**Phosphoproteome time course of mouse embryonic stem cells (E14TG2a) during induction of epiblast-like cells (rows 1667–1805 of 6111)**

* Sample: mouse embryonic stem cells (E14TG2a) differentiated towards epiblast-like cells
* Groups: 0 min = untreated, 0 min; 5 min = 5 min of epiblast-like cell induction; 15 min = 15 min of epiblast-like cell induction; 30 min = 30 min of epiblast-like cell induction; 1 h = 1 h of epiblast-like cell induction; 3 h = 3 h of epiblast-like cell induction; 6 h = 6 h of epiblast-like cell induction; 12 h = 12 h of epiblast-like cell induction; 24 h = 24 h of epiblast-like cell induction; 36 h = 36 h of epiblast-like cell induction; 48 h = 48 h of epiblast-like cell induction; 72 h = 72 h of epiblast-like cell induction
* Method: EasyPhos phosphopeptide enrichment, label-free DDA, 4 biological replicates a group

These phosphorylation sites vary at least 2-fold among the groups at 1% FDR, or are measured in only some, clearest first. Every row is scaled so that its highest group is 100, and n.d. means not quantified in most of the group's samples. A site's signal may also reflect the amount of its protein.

| gene | site | protein id | protein | 0 min | 5 min | 15 min | 30 min | 1 h | 3 h | 6 h | 12 h | 24 h | 36 h | 48 h | 72 h |
| --- | --- | --- | --- | --- | --- | --- | --- | --- | --- | --- | --- | --- | --- | --- | --- |
| Pkp2 | S154 | Q9CQ73 | Plakophilin-2 | 17 | 15 | 20 | 21 | 15 | 21 | 30 | 39 | 78 | 94 | 64 | 100 |
| Gmps | S332 | Q3THK7 | GMP synthase [glutamine-hydrolyzing] | 33 | 33 | 29 | 27 | 18 | 20 | 26 | 40 | 37 | 55 | 96 | 100 |
| Kmt2d | T2190 | Q6PDK2 | Histone-lysine N-methyltransferase 2D | 35 | 95 | 100 | 99 | 98 | n.d. | n.d. | n.d. | 32 | 27 | n.d. | 22 |
| Nolc1 | T551 | E9Q5C9 | Nucleolar and coiled-body phosphoprotein 1 | 33 | 29 | 40 | 15 | 23 | 21 | 35 | 43 | 65 | 100 | 70 | 62 |
| Zfhx3 | S2237 | Q61329 | Zinc finger homeobox protein 3 | 27 | 21 | 20 | 22 | 23 | 14 | 16 | 23 | 41 | 45 | 69 | 100 |
| Lpar1 | S347 | P61793 | Lysophosphatidic acid receptor 1 | 37 | 71 | 69 | 83 | 75 | 100 | 79 | 39 | 94 | 78 | 49 | 10 |
| Tut4 | S176 | B2RX14 | Terminal uridylyltransferase 4 | 33 | 56 | 63 | 89 | 100 | 55 | 46 | 23 | 33 | 44 | 33 | 44 |
| Tfe3 | S564 | Q64092 | Transcription factor E3 | n.d. | 19 | 18 | 24 | 25 | 24 | 23 | 36 | 46 | 100 | 69 | 35 |
| Pdha1 | S232 | P35486 | Pyruvate dehydrogenase E1 component subunit alpha, somatic form, mitochondrial | 62 | 100 | 82 | 51 | 30 | 45 | 54 | 38 | 30 | 15 | 43 | 20 |
| Ubr7 | S265 | Q8BU04 | Putative E3 ubiquitin-protein ligase UBR7 | 40 | 39 | 30 | 30 | 24 | 13 | 10 | 13 | 19 | 37 | 100 | 64 |
| Axin2 | S454 | O88566 | Axin-2 | 37 | 65 | 56 | 68 | 100 | 52 | 38 | 42 | 46 | 33 | 15 | n.d. |
| Supt20h | S515 | Q7TT00 | Transcription factor SPT20 homolog | 21 | 74 | 100 | 82 | 53 | 8 | n.d. | n.d. | n.d. | n.d. | n.d. | n.d. |
| Tfeb | S73 | Q9R210 | Transcription factor EB | n.d. | 26 | 18 | 64 | 100 | 90 | 65 | 58 | 54 | 23 | 7 | n.d. |
| Abl2 | T820 | Q4JIM5 | Tyrosine-protein kinase ABL2 | 100 | 68 | 60 | 40 | 37 | 31 | n.d. | 13 | 25 | 78 | 37 | n.d. |
| Ankrd17 | S1695 | Q99NH0 | Ankyrin repeat domain-containing protein 17 | n.d. | 100 | 16 | 20 | 8 | 7 | 4 | 41 | 8 | 14 | 17 | 11 |
| Ranbp2 | S1662 | Q9ERU9 | E3 SUMO-protein ligase RanBP2 | 38 | 100 | 78 | 57 | 29 | 33 | 19 | 23 | 22 | 31 | 28 | n.d. |
| Sh2d3c | S435 | Q9QZS8 | SH2 domain-containing protein 3C | n.d. | n.d. | n.d. | 19 | n.d. | n.d. | n.d. | n.d. | 10 | n.d. | 21 | 100 |
| Map1b | S1253 | P14873 | Microtubule-associated protein 1B | 26 | 14 | 19 | 8 | 9 | 29 | 58 | 58 | 20 | 17 | 82 | 100 |
| Slc4a4 | S257 | O88343 | Electrogenic sodium bicarbonate cotransporter 1 | 20 | 13 | 12 | n.d. | n.d. | n.d. | 10 | n.d. | n.d. | 4 | n.d. | 100 |
| Wdr62 | S1143 | Q3U3T8 | WD repeat-containing protein 62 | 31 | 100 | 83 | 72 | 71 | 58 | 51 | 33 | 31 | 26 | 28 | 47 |
| Lrrc40 | S37 | Q9CRC8 | Leucine-rich repeat-containing protein 40 | 34 | 23 | 16 | 24 | n.d. | 25 | 30 | 36 | 39 | 42 | 100 | 60 |
| Fam193b | S813 | Q3U2K0 | Protein FAM193B | 25 | 100 | 73 | 46 | 46 | 21 | n.d. | 10 | 10 | 32 | 18 | n.d. |
| Dnmt3b | S397 | O88509 | DNA (cytosine-5)-methyltransferase 3B | n.d. | n.d. | n.d. | n.d. | n.d. | n.d. | n.d. | 4 | 13 | 24 | 100 | 40 |
| Set | S7 | Q9EQU5 | Protein SET | 30 | 33 | 32 | 18 | 39 | 50 | 86 | 28 | 72 | 69 | 100 | 68 |
| Hdgfl2 | S395 | Q3UMU9 | Hepatoma-derived growth factor-related protein 2 | 21 | n.d. | n.d. | n.d. | 23 | 34 | 25 | 58 | 19 | 47 | 100 | 83 |
| Usp28 | S715 | Q5I043 | Ubiquitin carboxyl-terminal hydrolase 28 | 24 | 37 | 35 | 20 | 32 | 35 | 12 | 22 | 51 | 74 | 100 | 41 |
| Aebp2 | S217 | Q9Z248 | Zinc finger protein AEBP2 | 73 | 33 | 36 | 36 | 26 | 26 | 28 | 75 | 70 | 100 | 74 | 25 |
| Grb7 | S62 | Q03160 | Growth factor receptor-bound protein 7 | n.d. | n.d. | n.d. | n.d. | n.d. | n.d. | 13 | 19 | 20 | 62 | 96 | 100 |
| Tmc8 | S701 | Q7TN58 | Transmembrane channel-like protein 8 | 31 | 74 | 62 | 77 | 72 | 100 | 94 | 86 | 45 | 19 | n.d. | n.d. |
| Anln | T392 | Q8K298 | Anillin | 30 | 47 | 47 | 19 | 47 | 70 | 100 | 52 | 75 | 88 | 54 | 46 |
| Lmo7 | S699 | E9PYF4 | LIM domain only 7 | 21 | 77 | 78 | 100 | 64 | 37 | 35 | 58 | 49 | 37 | 19 | 14 |
| Tbc1d14 | S92 | Q8CGA2 | TBC1 domain family member 14 | n.d. | 100 | 81 | 79 | 74 | 45 | n.d. | 29 | 35 | 65 | 44 | 21 |
| Bcl2l13 | S387 | P59017 | Bcl-2-like protein 13 | 75 | 76 | 99 | 100 | 69 | 65 | 18 | 24 | 18 | 31 | 31 | 47 |
| Larp4b | S570 | Q6A0A2 | La-related protein 4B | n.d. | 86 | 99 | 100 | 52 | n.d. | n.d. | n.d. | n.d. | 22 | n.d. | n.d. |
| Espl1 | S1320 | P60330 | Separin | n.d. | 87 | 79 | 100 | 71 | 41 | n.d. | 18 | 22 | 45 | 21 | 32 |
| Frmd6 | S544 | Q8C0V9 | FERM domain-containing protein 6 | 65 | 38 | 52 | 61 | 65 | 82 | 66 | 100 | 16 | 10 | n.d. | 18 |
| Fzr1 | S151 | Q9R1K5 | Fizzy-related protein homolog | 23 | 16 | 20 | 33 | 36 | 38 | 65 | 89 | 100 | 69 | 13 | 18 |
| Racgap1 | S155 and/or S158 | Q9WVM1 | Rac GTPase-activating protein 1 | 35 | 17 | 26 | 45 | 44 | 33 | 52 | 57 | 90 | 100 | 83 | 97 |
| Rfx1 | S152 | P48377 | MHC class II regulatory factor RFX1 | 58 | 71 | 100 | 45 | 67 | 34 | 19 | 29 | 28 | 28 | 12 | 18 |
| Ankrd50 | S1101 | F7BE84 | Ankyrin repeat domain 50 | 59 | 34 | 26 | 21 | 21 | 17 | 23 | 35 | 35 | 41 | 50 | 100 |
| Huwe1 | S2362 | Q7TMY8 | E3 ubiquitin-protein ligase HUWE1 | 28 | 28 | 26 | 32 | 33 | 42 | 51 | 78 | 100 | 78 | 65 | 92 |
| Cmklr1 | S337 and/or T340 | P97468 | Chemerin-like receptor 1 | n.d. | n.d. | n.d. | 25 | 48 | 100 | 82 | 23 | n.d. | 32 | 19 | 10 |
| Smarca1 | S120 | Q6PGB8 | SWI/SNF-related matrix-associated actin-dependent regulator of chromatin subfamily A member 1 | 16 | 15 | 17 | 30 | 12 | 32 | 5 | 16 | 21 | 52 | 100 | 46 |
| Pum1 | S710 | Q80U78 | Pumilio homolog 1 | 95 | 100 | 94 | 86 | 58 | 40 | 39 | 35 | 32 | 37 | 31 | 22 |
| Mink1 | S729 | Q9JM52 | Misshapen-like kinase 1 | 50 | 34 | 30 | 30 | 30 | 31 | 49 | 100 | 94 | 90 | 59 | 66 |
| Lrrfip1 | S547 | Q3UZ39 | Leucine-rich repeat flightless-interacting protein 1 | n.d. | 31 | 18 | 14 | 19 | 25 | 28 | 27 | 46 | 34 | 49 | 100 |
| Znrd2 | S115 | P56873 | Protein ZNRD2 | n.d. | n.d. | n.d. | n.d. | n.d. | n.d. | 8 | 8 | n.d. | 49 | 100 | 48 |
| Jmjd1c | T324 | Q69ZK6 | Probable JmjC domain-containing histone demethylation protein 2C | 29 | 28 | 22 | 21 | 28 | 43 | 70 | 72 | 75 | 82 | 65 | 100 |
| Svil | S220 | Q8K4L3 | Supervillin | 66 | 100 | 51 | 22 | 12 | 8 | n.d. | n.d. | 8 | 9 | 12 | 7 |
| Tns3 | S868 | Q5SSZ5 | Tensin-3 | 78 | 53 | 25 | 18 | 40 | 25 | 28 | 62 | 100 | 80 | 21 | 13 |
| Akap2 | S527 | A2API8 | A-kinase anchor protein 2 | 51 | n.d. | 31 | 22 | 34 | 40 | 76 | 56 | 100 | 45 | 23 | 12 |
| Mier1 | S482 | Q5UAK0 | Mesoderm induction early response protein 1 | 84 | 84 | 76 | 100 | 85 | 68 | 61 | 54 | 41 | 36 | 26 | 35 |
| Srrm2 | S2638 | Q8BTI8 | Serine/arginine repetitive matrix protein 2 | 8 | 69 | 100 | 50 | 42 | 33 | 16 | 25 | 10 | 6 | 15 | 27 |
| Fnbp4 | S791 | Q6ZQ03 | Formin-binding protein 4 | n.d. | n.d. | n.d. | n.d. | n.d. | n.d. | 5 | 59 | 63 | 90 | 100 | 6 |
| Fam53b | S269 | Q8BGR5 | Protein FAM53B | 89 | 100 | 83 | 100 | 95 | 74 | 74 | 55 | 36 | 20 | 34 | 35 |
| Setx | S2595 | A2AKX3 | Probable helicase senataxin | n.d. | 100 | 64 | 71 | 41 | n.d. | n.d. | n.d. | n.d. | 40 | n.d. | 13 |
| Ampd2 | S135 | Q9DBT5 | AMP deaminase 2 | n.d. | n.d. | n.d. | n.d. | n.d. | n.d. | n.d. | 14 | n.d. | 17 | 100 | 90 |
| Grk6 | T485 | O70293 | G protein-coupled receptor kinase 6 | 33 | 34 | 25 | 44 | 46 | 42 | 45 | 69 | 83 | 100 | 88 | 76 |
| Gatad2a | S335 | Q8CHY6 | Transcriptional repressor p66 alpha | 26 | 32 | 27 | 12 | 21 | 19 | 54 | 24 | 52 | 81 | 100 | 88 |
| Bag3 | S380 | Q9JLV1 | BAG family molecular chaperone regulator 3 | 68 | 100 | 72 | 70 | 61 | 55 | 77 | 59 | 57 | 49 | 36 | 17 |
| Tmem51 | S151 | Q99LG1 | Transmembrane protein 51 | 74 | 56 | 47 | 100 | 62 | 57 | 56 | 49 | 25 | 5 | 9 | 13 |
| Bcl6 | S334 | P41183 | B-cell lymphoma 6 protein homolog | 100 | 90 | 75 | 67 | 79 | 59 | 38 | 29 | n.d. | n.d. | n.d. | n.d. |
| Lrp2 | S4624 | A2ARV4 | Low-density lipoprotein receptor-related protein 2 | n.d. | n.d. | n.d. | n.d. | n.d. | n.d. | n.d. | 20 | 72 | 100 | 86 | 77 |
| Ube4b | S23 | Q9ES00 | Ubiquitin conjugation factor E4 B | n.d. | 38 | 37 | 15 | 47 | 48 | 65 | 39 | 78 | 80 | 75 | 100 |
| Tp53bp1 | S1213 | P70399 | TP53-binding protein 1 | 45 | 28 | 58 | 59 | 28 | 30 | 9 | 50 | 33 | 62 | 75 | 100 |
| H3-3a | S29 | P84244 | Histone H3.3 | 36 | 43 | 44 | 14 | 12 | 66 | 74 | 29 | 50 | 100 | 47 | 78 |
| Mdn1 | T4888 | A2ANY6 | Midasin | 100 | 59 | 48 | 9 | 18 | 40 | 32 | 37 | 43 | 39 | 72 | 85 |
| Kat6b | S1105 | Q8BRB7 | Histone acetyltransferase KAT6B | 100 | 98 | 100 | 58 | 44 | 84 | 46 | 66 | 42 | 26 | n.d. | 18 |
| Huwe1 | S2365 | Q7TMY8 | E3 ubiquitin-protein ligase HUWE1 | 34 | 33 | 30 | 35 | 35 | 44 | 55 | 84 | 100 | 79 | 68 | 93 |
| Numa1 | S1974 | E9Q7G0 | Nuclear mitotic apparatus protein 1 | 8 | 75 | 100 | 73 | 39 | 52 | 33 | 51 | 36 | 80 | 56 | 19 |
| Taf1 | S1701 and/or S1704 | D3YZK4 | Transcription initiation factor TFIID subunit 1 | 27 | 100 | 80 | 22 | 23 | 15 | 16 | 21 | 17 | 17 | 25 | 37 |
| Cttn | S405 | Q60598 | Src substrate cortactin | 64 | 100 | 93 | 73 | 52 | 35 | 22 | 25 | 12 | 10 | 22 | 42 |
| Plekha7 | S640 | Q3UIL6 | Pleckstrin homology domain-containing family A member 7 | 26 | 23 | 23 | 100 | 68 | 66 | 60 | 88 | 59 | 91 | 56 | 54 |
| Larp4b | S518 | Q6A0A2 | La-related protein 4B | 16 | 7 | n.d. | 9 | 6 | n.d. | n.d. | 16 | n.d. | n.d. | 7 | 100 |
| Tfeb | S133 | Q9R210 | Transcription factor EB | 46 | 50 | 60 | 68 | 80 | 89 | 100 | 83 | n.d. | n.d. | 16 | n.d. |
| Mier1 | S487 | Q5UAK0 | Mesoderm induction early response protein 1 | 84 | 84 | 77 | 100 | 85 | 68 | 62 | 54 | 41 | 36 | 26 | 35 |
| Aebp2 | S21 | Q9Z248 | Zinc finger protein AEBP2 | 19 | 35 | 37 | 54 | 46 | 44 | 44 | 66 | 74 | 100 | 59 | 36 |
| Myo18a | S1970 | Q9JMH9 | Unconventional myosin-XVIIIa | 84 | 84 | 66 | 92 | 97 | 100 | 81 | 100 | 79 | 42 | 36 | 31 |
| Ncor1 | S1481 | Q60974 | Nuclear receptor corepressor 1 | 71 | 100 | 78 | 85 | 72 | 55 | 55 | 49 | 42 | 39 | 26 | 27 |
| Ttc28 | S2102 | Q80XJ3 | Tetratricopeptide repeat protein 28 | 44 | 69 | 67 | 56 | 84 | 100 | 92 | 68 | 42 | 15 | n.d. | n.d. |
| Tom1 | S462 | O88746 | Target of Myb1 membrane trafficking protein | 24 | 72 | 100 | 75 | 50 | 40 | 42 | 21 | 36 | 36 | 22 | 32 |
| Zfp644 | T165 | E9Q624 | Zinc finger protein 644 | n.d. | 15 | n.d. | n.d. | n.d. | n.d. | 22 | n.d. | 22 | 100 | 74 | 90 |
| Plekha1 | S375 | Q8BUL6 | Pleckstrin homology domain-containing family A member 1 | 30 | 24 | 15 | 28 | 33 | 31 | 48 | 59 | 63 | 82 | 100 | 32 |
| Ttc7b | S678 | E9Q6P5 | Tetratricopeptide repeat protein 7B | 96 | 66 | 49 | 69 | 77 | 94 | 94 | 100 | 73 | 42 | 37 | 26 |
| Prkar2a | S96 | P12367 | cAMP-dependent protein kinase type II-alpha regulatory subunit | 100 | 79 | 94 | 95 | 78 | 86 | 67 | 72 | 55 | 25 | 32 | 51 |
| Smarcc1 | S775 | P97496 | SWI/SNF complex subunit SMARCC1 | 49 | 43 | 41 | 28 | 22 | 29 | 26 | 29 | 26 | 28 | 100 | 80 |
| Psmd4 | T250 | O35226 | 26S proteasome non-ATPase regulatory subunit 4 | 21 | 41 | 24 | 38 | 29 | 56 | 80 | 100 | 100 | 97 | 83 | 76 |
| Smarca1 | S123 | Q6PGB8 | SWI/SNF-related matrix-associated actin-dependent regulator of chromatin subfamily A member 1 | 21 | 19 | 18 | 26 | 17 | 21 | 20 | 16 | 20 | 48 | 100 | 85 |
| Map1b | T1945 | P14873 | Microtubule-associated protein 1B | 27 | 23 | 23 | 23 | 21 | 24 | 33 | 36 | 53 | 100 | 86 | 91 |
| Zfyve16 | S884 | Q80U44 | Zinc finger FYVE domain-containing protein 16 | n.d. | 64 | 100 | 77 | 57 | 27 | 12 | 11 | 12 | 32 | 13 | 19 |
| Trim67 | S275 | Q505D9 | Tripartite motif-containing protein 67 | n.d. | n.d. | n.d. | n.d. | n.d. | n.d. | n.d. | n.d. | n.d. | 13 | 14 | 100 |
| Ibtk | S1029 | Q6ZPR6 | Inhibitor of Bruton tyrosine kinase | 100 | 41 | 15 | 4 | 18 | 17 | 35 | n.d. | 57 | 53 | 84 | 63 |
| Myo18a | S1966 | Q9JMH9 | Unconventional myosin-XVIIIa | 81 | 86 | 70 | 96 | 97 | 100 | 80 | 98 | 78 | 41 | 34 | 34 |
| Kat6b | S866 | Q8BRB7 | Histone acetyltransferase KAT6B | n.d. | 100 | 100 | 69 | 62 | 78 | 81 | 59 | 46 | 26 | 10 | n.d. |
| Unc5b | S528 and/or S531 | Q8K1S3 | Netrin receptor UNC5B | 34 | 27 | 28 | n.d. | n.d. | n.d. | n.d. | n.d. | 17 | 65 | 100 | 62 |
| Terf2 | S399 | O35144 | Telomeric repeat-binding factor 2 | 100 | 99 | 93 | 82 | 60 | 83 | 88 | 86 | 48 | 29 | 27 | 36 |
| Jph1 | S162 and/or S165 | Q9ET80 | Junctophilin-1 | n.d. | n.d. | n.d. | n.d. | n.d. | n.d. | 24 | 32 | 62 | 100 | 64 | 84 |
| Znf609 | S1057 | Q8BZ47 | Zinc finger protein 609 | 35 | 36 | 27 | 34 | 38 | 52 | 48 | 68 | 71 | 68 | 71 | 100 |
| Jmjd1c | S135 | Q69ZK6 | Probable JmjC domain-containing histone demethylation protein 2C | 10 | 20 | 36 | 31 | 50 | 55 | 36 | 51 | 39 | 35 | 57 | 100 |
| Rbm14 | S523 | Q8C2Q3 | RNA-binding protein 14 | 29 | 25 | 19 | 35 | 48 | 56 | 82 | 100 | 52 | 65 | 37 | 41 |
| Pnisr | S313 | A2AJT4 | Arginine/serine-rich protein PNISR | 12 | 14 | 12 | 14 | n.d. | 18 | 19 | 12 | 12 | 12 | 100 | 45 |
| Hirip3 | S446 | Q8BLH7 | HIRA-interacting protein 3 | 20 | 49 | 63 | 30 | 28 | 19 | 33 | 73 | 69 | 100 | 18 | 17 |
| Pnn | S703 | O35691 | Pinin | 30 | 58 | 7 | 15 | 5 | 83 | 100 | 7 | 49 | 5 | 85 | 9 |
| Eml3 | S199 | Q8VC03 | Echinoderm microtubule-associated protein-like 3 | 62 | 94 | 97 | 79 | 100 | 50 | 38 | 34 | 38 | 37 | n.d. | 32 |
| M1ap | S518 | Q9Z0E1 | Meiosis 1 arrest protein | 27 | 49 | 47 | 100 | 90 | 98 | 82 | 60 | 36 | 15 | 9 | 6 |
| Mier1 | S483 | Q5UAK0 | Mesoderm induction early response protein 1 | 94 | 72 | 93 | 94 | 81 | 44 | 100 | 44 | 30 | 9 | n.d. | 31 |
| Chd8 | S1997 | Q09XV5 | Chromodomain-helicase-DNA-binding protein 8 | 54 | 41 | 38 | 35 | 40 | 47 | 46 | 79 | 82 | 100 | 76 | 86 |
| Tanc1 | S64 | Q0VGY8 | Protein TANC1 | 39 | 69 | 38 | 9 | 13 | 24 | 74 | 100 | 72 | 39 | 42 | 15 |
| Nfx1 | S81 | B1AY10 | Transcriptional repressor NF-X1 | 46 | 78 | 88 | 100 | 86 | 74 | 44 | 36 | 43 | 62 | 47 | 34 |
| Ticrr | S1326 | Q8BQ33 | Treslin | n.d. | 100 | 85 | 92 | 84 | 42 | 19 | n.d. | n.d. | 17 | n.d. | n.d. |
| Aplf | S149 | Q9D842 | Aprataxin and PNK-like factor | 100 | 97 | 79 | 86 | 80 | 81 | 66 | 57 | 67 | 43 | 46 | 37 |
| Tab2 | S450 | Q99K90 | TGF-beta-activated kinase 1 and MAP3K7-binding protein 2 | 34 | 100 | 68 | 18 | 18 | 10 | 16 | 13 | n.d. | 15 | n.d. | 14 |
| Rreb1 | S1452 | Q3UH06 | Ras-responsive element-binding protein 1 | 100 | 88 | 86 | 76 | 68 | 77 | 64 | 52 | 50 | 23 | 29 | 45 |
| Slbp | S182 | P97440 | Histone RNA hairpin-binding protein | 17 | n.d. | n.d. | n.d. | 27 | 28 | 18 | 40 | 55 | 56 | 100 | 56 |
| Rpa1 | S393 | Q8VEE4 | Replication protein A 70 kDa DNA-binding subunit | n.d. | 19 | 32 | 27 | 24 | 23 | 51 | 54 | 94 | 100 | 90 | 47 |
| Arid1a | S1605 | A2BH40 | AT-rich interactive domain-containing protein 1A | 32 | 67 | 46 | 38 | 9 | 13 | 38 | 49 | 36 | 74 | 100 | 59 |
| Ccdc88a | T1421 | Q5SNZ0 | Girdin | 53 | 100 | 100 | 57 | 57 | 35 | 52 | 37 | 32 | 44 | 25 | n.d. |
| Eps8 | S658 | Q08509 | Epidermal growth factor receptor kinase substrate 8 | 70 | 100 | 52 | 45 | 34 | 20 | 11 | 11 | 10 | 13 | 10 | 16 |
| Kif14 | S1326 | L0N7N1 | Kinesin-like protein KIF14 | n.d. | n.d. | n.d. | 94 | n.d. | n.d. | 15 | 31 | 55 | 65 | 79 | 100 |
| Map3k7 | S427 | Q62073 | Mitogen-activated protein kinase kinase kinase 7 | 28 | 50 | 19 | 36 | 19 | 44 | 93 | 100 | 56 | 35 | 59 | 32 |
| Mast2 | S192 | E9Q1Q1 | Microtubule-associated serine/threonine-protein kinase 2 | 10 | 97 | 87 | 91 | 100 | 39 | 19 | n.d. | 13 | 21 | 15 | n.d. |
| Nvl | T137 | Q9DBY8 | Nuclear valosin-containing protein-like | n.d. | 20 | 37 | n.d. | 30 | 40 | 63 | 39 | 57 | 100 | 58 | 70 |
| Fcho2 | S495 | Q3UQN2 | F-BAR domain only protein 2 | 63 | 77 | 72 | 86 | 100 | 84 | 74 | 43 | 39 | 32 | 22 | 34 |
| Nsd1 | S2267 | O88491 | Histone-lysine N-methyltransferase | 65 | 37 | 56 | 16 | 30 | 24 | 51 | 41 | 98 | 100 | 44 | 27 |
| Arhgap42 | S704 | B2RQE8 | Rho GTPase-activating protein 42 | 100 | 22 | 21 | 10 | 11 | n.d. | 13 | 18 | 16 | 16 | n.d. | n.d. |
| Brwd3 | S701 | A2AHJ4 | Bromodomain and WD repeat-containing protein 3 | 73 | 41 | 69 | 16 | 51 | 65 | 100 | 45 | n.d. | n.d. | 70 | 97 |
| Chd8 | S1999 | Q09XV5 | Chromodomain-helicase-DNA-binding protein 8 | 54 | 40 | 38 | 36 | 41 | 46 | 46 | 78 | 82 | 100 | 76 | 85 |
| Osbpl8 | S331 | B9EJ86 | Oxysterol-binding protein-related protein 8 | 18 | 64 | 60 | 67 | 62 | 100 | 64 | 97 | 74 | 66 | 68 | 66 |
| Tex14 | S1446 | Q7M6U3 | Inactive serine/threonine-protein kinase TEX14 | 60 | 38 | 28 | 52 | 46 | 39 | 47 | 53 | 74 | 92 | 100 | 20 |
| Rell1 | T262 | Q8K2J7 | RELT-like protein 1 | n.d. | 100 | 83 | 69 | 68 | 29 | 46 | 46 | 21 | 18 | n.d. | n.d. |
| Tut1 | S744 | Q8R3F9 | Speckle targeted PIP5K1A-regulated poly(A) polymerase | 23 | 40 | 22 | 40 | 17 | 22 | 10 | 23 | 43 | 19 | 100 | 55 |
| Mark3 | T549 | Q03141 | MAP/microtubule affinity-regulating kinase 3 | 18 | 18 | 15 | 18 | 27 | 21 | 50 | 40 | 77 | 100 | 61 | 19 |
| Nes | S688 | Q6P5H2 | Nestin | 24 | 25 | 25 | 30 | 24 | 31 | 26 | 27 | 28 | 21 | 26 | 100 |
| Pak1 | S220 | O88643 | Non-specific serine/threonine protein kinase | 32 | 32 | 25 | 34 | 91 | 16 | 21 | 34 | 68 | 96 | 100 | 47 |
| Znf652 | S203 | Q5DU09 | Zinc finger protein 652 | 16 | 42 | 24 | 22 | 23 | 24 | 30 | 28 | 75 | 100 | 46 | 27 |
| Mcm2 | T25 | P97310 | DNA replication licensing factor MCM2 | 29 | 19 | 20 | 39 | 34 | 48 | 54 | 81 | 72 | 100 | 85 | 77 |
| Stat4 | S714 | P42228 | Signal transducer and activator of transcription | n.d. | 60 | 71 | 100 | n.d. | n.d. | 10 | 16 | 18 | n.d. | n.d. | n.d. |
| Larp1 | T842 | Q6ZQ58 | La-related protein 1 | 21 | 16 | 24 | 17 | 29 | 38 | 90 | 73 | 53 | 78 | 100 | 91 |
| Ppm1g | S201 | Q61074 | Protein phosphatase 1G | 35 | 34 | 34 | 27 | 26 | 16 | 23 | 25 | 22 | 21 | 100 | 64 |